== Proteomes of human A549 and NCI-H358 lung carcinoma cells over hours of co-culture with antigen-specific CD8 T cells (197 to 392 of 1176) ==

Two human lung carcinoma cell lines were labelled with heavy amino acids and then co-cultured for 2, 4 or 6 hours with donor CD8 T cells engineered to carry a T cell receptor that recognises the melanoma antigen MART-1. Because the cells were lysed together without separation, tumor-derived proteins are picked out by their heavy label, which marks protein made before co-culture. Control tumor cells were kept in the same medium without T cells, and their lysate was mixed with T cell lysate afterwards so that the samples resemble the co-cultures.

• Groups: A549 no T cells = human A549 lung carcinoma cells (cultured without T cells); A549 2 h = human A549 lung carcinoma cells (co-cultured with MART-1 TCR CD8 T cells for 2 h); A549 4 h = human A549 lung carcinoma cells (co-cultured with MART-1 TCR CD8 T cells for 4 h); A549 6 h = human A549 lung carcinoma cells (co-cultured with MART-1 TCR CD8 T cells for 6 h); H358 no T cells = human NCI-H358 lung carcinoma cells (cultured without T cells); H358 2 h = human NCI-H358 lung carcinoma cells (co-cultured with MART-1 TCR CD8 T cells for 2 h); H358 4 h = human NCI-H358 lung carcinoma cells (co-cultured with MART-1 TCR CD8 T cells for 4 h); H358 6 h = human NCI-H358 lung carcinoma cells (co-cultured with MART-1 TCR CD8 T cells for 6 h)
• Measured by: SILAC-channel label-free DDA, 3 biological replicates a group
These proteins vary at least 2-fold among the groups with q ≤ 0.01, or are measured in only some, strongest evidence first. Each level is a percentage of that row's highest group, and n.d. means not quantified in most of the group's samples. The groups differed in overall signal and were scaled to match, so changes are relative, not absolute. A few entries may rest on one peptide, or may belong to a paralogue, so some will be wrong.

gene	A549 no T cells	A549 2 h	A549 4 h	A549 6 h	H358 no T cells	H358 2 h	H358 4 h	H358 6 h
SCRIB	44	24	27	14	100	61	78	97
DCXR	15	19	16	9	56	100	62	68
CBX1	18	7	11	6	95	39	62	100
TBC1D5	100	84	71	86	60	7	80	43
PGLS	94	100	65	73	17	18	17	8
MCM3	32	22	23	21	92	82	100	65
TRIP11	7	13	12	12	44	51	75	100
ARPC5L	28	18	15	14	77	59	61	100
UTS2	21	19	21	17	100	49	67	97
ITPR3	63	65	100	76	n.d.	20	14	6
ANKFY1	86	96	100	80	n.d.	9	12	n.d.
CHCHD6	22	5	21	18	71	37	48	100
TIPRL	39	17	8	11	55	100	39	95
COX4I1	89	96	100	85	22	23	28	14
P4HB	30	23	25	22	80	47	60	100
ITGB6	26	23	24	22	97	71	81	100
TMED5	7	n.d.	6	5	29	20	40	100
NUCKS1	83	n.d.	85	100	10	31	n.d.	5
MCM6	20	24	26	22	83	64	100	74
RECQL	52	69	86	100	n.d.	7	6	n.d.
VCL	98	100	90	84	28	26	24	47
ZNRD2	11	13	6	12	49	44	56	100
MANF	22	14	18	19	53	45	57	100
AGPS	60	72	100	82	7	29	31	14
PICALM	93	79	100	86	11	34	19	11
TALDO1	100	99	92	97	40	31	38	26
OAT	18	25	21	20	70	100	93	51
TOMM34	11	9	8	12	44	70	33	100
DNAJB12	8	100	18	5	6	2	4	5
NDUFA9	57	74	77	100	23	10	8	8
HSPBP1	100	43	65	76	n.d.	10	7	6
PLCB3	8	n.d.	6	n.d.	n.d.	100	77	67
NELFB	5	7	7	12	100	80	94	59
ACO1	65	93	67	100	15	34	13	7
HSD17B12	58	81	81	100	15	27	19	7
MACROD1	6	21	8	12	97	100	48	44
HEATR1	52	75	100	80	8	54	43	29
TIMM13	29	27	16	16	77	51	64	100
HDGF	24	15	22	19	74	51	59	100
PSMB5	70	81	100	88	11	17	14	7
ACOT1/ACOT2	70	95	100	73	19	11	23	7
P4HA1	10	9	17	15	66	32	41	100
PHAX	5	8	11	6	61	50	55	100
EDC3	12	n.d.	8	n.d.	34	86	90	100
AHNAK	33	23	24	26	64	60	68	100
CAVIN2	93	92	100	89	30	4	n.d.	24
CCDC47	25	26	23	20	82	62	80	100
LSM8	7	17	19	9	51	15	24	100
ANP32B	28	20	12	17	92	36	59	100
PYGL	74	85	65	100	7	48	33	10
PSIP1	80	86	100	86	6	28	38	9
HMGB1/HMGB1P1	25	24	23	20	86	56	56	100
MISP	94	85	100	88	23	16	24	23
PDCD11	68	74	60	100	23	38	24	4
IKBIP	100	60	52	62	n.d.	6	n.d.	15
ARFIP1	9	14	12	9	100	66	56	64
LXN	86	100	73	92	8	n.d.	n.d.	n.d.
IMPA1	100	98	57	75	17	n.d.	9	18
FLNB	100	93	87	90	33	30	31	38
NAPG	15	7	5	7	26	28	33	100
WDHD1	6	19	39	17	45	83	100	58
CEMIP2	n.d.	3	n.d.	n.d.	n.d.	n.d.	n.d.	100
MVP	100	85	67	77	25	25	31	25
PDIA3	35	24	24	27	100	61	74	93
DSTN	94	86	100	95	28	32	27	21
CBR1	100	83	87	96	29	28	21	38
MCM4	29	26	27	19	72	91	100	54
HNRNPD	32	28	32	26	100	80	88	93
TIMM8B	7	12	9	7	60	57	36	100
MAP7	69	64	100	83	19	9	10	7
GATAD2B	15	n.d.	10	16	92	96	78	100
LAMTOR1	21	12	13	10	54	66	100	89
PACSIN2	16	21	17	18	64	67	49	100
PFDN4	17	6	7	6	100	50	73	91
GOLM1	32	21	23	15	69	55	73	100
ETFA	87	91	87	100	46	30	37	33
SMARCA4	6	6	n.d.	11	70	100	97	30
MCM7	19	22	33	28	75	100	86	40
GSPT1	68	100	90	72	18	34	30	26
NNT	25	15	22	23	86	85	100	57
LMNB2	20	18	19	19	76	50	56	100
CHMP2A	44	100	51	80	22	37	32	12
CAV2	100	64	97	68	30	31	9	31
SERPINB6	68	100	63	64	8	22	19	n.d.
ROCK2	65	100	90	42	10	20	10	9
AIFM1	94	90	100	90	23	30	41	16
RNMT	8	18	16	13	70	75	100	48
GDI2	94	100	90	93	21	30	27	16
LASP1	100	97	77	85	32	24	27	38
PHGDH	30	33	23	32	89	100	81	90
ABCF2	76	86	63	100	5	30	20	14
COPB1	100	89	77	82	21	40	42	35
LIG3	63	100	93	74	9	16	22	n.d.
BCL2L13	23	4	19	17	40	52	40	100
TOMM70	34	27	29	27	85	72	72	100
ACTR1A	97	100	54	81	13	21	18	9
TKT	91	100	79	93	46	37	37	31
CFL2	100	71	65	88	6	16	6	36
SUMO2	36	25	17	23	71	74	73	100
LRPAP1	26	20	21	18	100	77	64	96
MYL1/MYL3	31	22	19	20	63	51	56	100
MYH14	30	24	30	30	92	99	100	91
UQCRFS1/UQCRFS1P1	100	74	78	65	28	24	23	23
BAX	100	79	94	90	18	15	25	28
CMAS	82	100	82	72	n.d.	9	n.d.	n.d.
PBXIP1	n.d.	12	11	6	35	43	86	100
RPRD2	12	8	7	10	52	56	100	34
NADK2	4	n.d.	10	4	76	18	40	100
TRNT1	87	53	100	85	n.d.	12	13	12
TNKS1BP1	26	18	22	22	94	48	60	100
GGT1/GGT3P/GGT2P	87	100	81	49	n.d.	n.d.	10	19
PKP3	7	9	7	n.d.	99	70	61	100
SLC30A1	100	69	81	80	11	28	25	16
SMARCC1	n.d.	9	14	9	36	62	100	61
HACD3	83	90	96	100	31	22	26	9
MCM2	28	28	18	25	99	73	100	67
LYRM7	35	31	4	21	100	14	47	64
DCPS	18	16	15	19	96	92	100	99
TP53BP1	13	16	14	15	58	56	63	100
MYO1B	30	89	53	100	n.d.	10	n.d.	n.d.
RING1	20	18	18	6	100	18	80	78
KHSRP	41	23	26	27	90	60	72	100
AGFG1	92	100	67	82	32	28	14	36
DEK	24	17	25	22	53	69	81	100
DDAH1	17	18	8	10	55	72	59	100
METAP1	15	33	17	21	100	74	44	83
GSR	80	100	98	81	33	33	32	25
UBR7	n.d.	n.d.	12	6	58	26	72	100
ARL1	43	81	54	100	n.d.	15	8	n.d.
ST13/ST13P5/ST13P4	33	26	24	26	64	66	54	100
UCHL5	34	24	15	24	100	76	74	90
GSN	27	25	22	22	90	93	100	64
IPO7	100	78	88	95	13	30	25	30
TIMM50	100	78	80	71	24	24	21	16
SRSF5	27	21	17	23	78	41	71	100
TXN2	25	18	24	19	83	49	65	100
TIMM10	21	22	12	21	76	31	54	100
NOL6	43	86	100	71	70	12	28	10
SLC12A2	100	68	75	59	13	18	24	13
DBT	13	15	13	23	99	51	68	100
SCARB2	27	26	21	27	100	63	78	100
CD63	100	96	81	77	22	10	n.d.	19
DDX21	47	74	72	100	38	49	35	12
GOLGA2	23	11	27	16	50	43	51	100
GTPBP4	51	91	96	100	30	39	5	11
EPHX1	74	95	96	100	31	31	23	13
WDR5	11	38	26	5	91	62	100	49
PDIA4	37	36	37	35	97	77	100	83
MIF	41	35	33	16	79	63	71	100
NDUFA13	70	64	86	100	39	45	38	9
SCRN1	84	100	81	77	n.d.	7	n.d.	15
SNTB2	100	19	62	100	11	28	13	n.d.
LAMTOR5	18	7	10	16	66	38	60	100
GRSF1	14	22	12	22	46	63	74	100
ATOX1	31	9	11	16	15	55	59	100
TOLLIP	100	82	70	64	n.d.	10	11	16
MCU	25	59	100	59	10	21	11	6
CPPED1	55	100	49	61	21	17	22	10
CSTF2	21	16	19	17	69	34	62	100
GLS	100	81	93	83	32	39	32	25
ALDH3A2	73	100	82	98	25	16	24	9
ATP5F1C	59	74	100	99	13	45	22	23
BTF3L4	7	21	19	11	51	47	53	100
SDSL	100	80	87	88	n.d.	n.d.	n.d.	11
PDLIM1	100	77	96	69	26	19	28	57
MSN	100	99	90	97	31	39	33	29
IRF2BPL	n.d.	n.d.	5	n.d.	100	81	81	71
HAX1	7	12	9	8	38	36	30	100
TMSB4X	31	26	29	23	100	69	71	94
PITRM1	97	100	92	96	23	28	18	18
VARS1	71	95	59	82	8	100	47	50
IDH3B	74	56	100	90	19	28	34	19
DRG1	99	100	82	94	32	41	23	14
COQ9	84	61	72	100	24	11	31	32
GCSH	10	8	27	10	69	40	79	100
PFN1	92	96	86	100	33	40	31	41
MGST3	43	96	90	100	n.d.	n.d.	12	n.d.
KIF4A	17	n.d.	8	14	33	67	100	70
PACSIN3	n.d.	4	n.d.	5	38	41	46	100
SARS2	41	80	100	68	8	24	13	16
ERP29	33	24	28	26	88	55	63	100
LACTB	54	86	67	100	15	14	24	20
AGGF1	48	n.d.	15	9	n.d.	n.d.	65	100
CTSD	38	36	39	35	100	75	78	88
ACAA1	79	93	100	98	15	19	24	29
MCTS1	51	100	59	57	23	48	20	8
SPR	100	87	81	70	22	17	17	29
FLOT2	61	99	78	100	22	27	18	6
DR1	25	10	13	14	100	54	60	75
PLEC	42	37	36	36	100	72	91	70
LDHA	93	100	80	97	37	41	36	25
CCDC90B	n.d.	15	12	10	27	29	38	100
EXOSC6	12	10	13	10	100	18	42	52
H1-5	9	15	16	18	86	90	100	42
CISD2	29	13	35	18	100	30	55	76
SUB1	25	28	24	23	100	70	79	99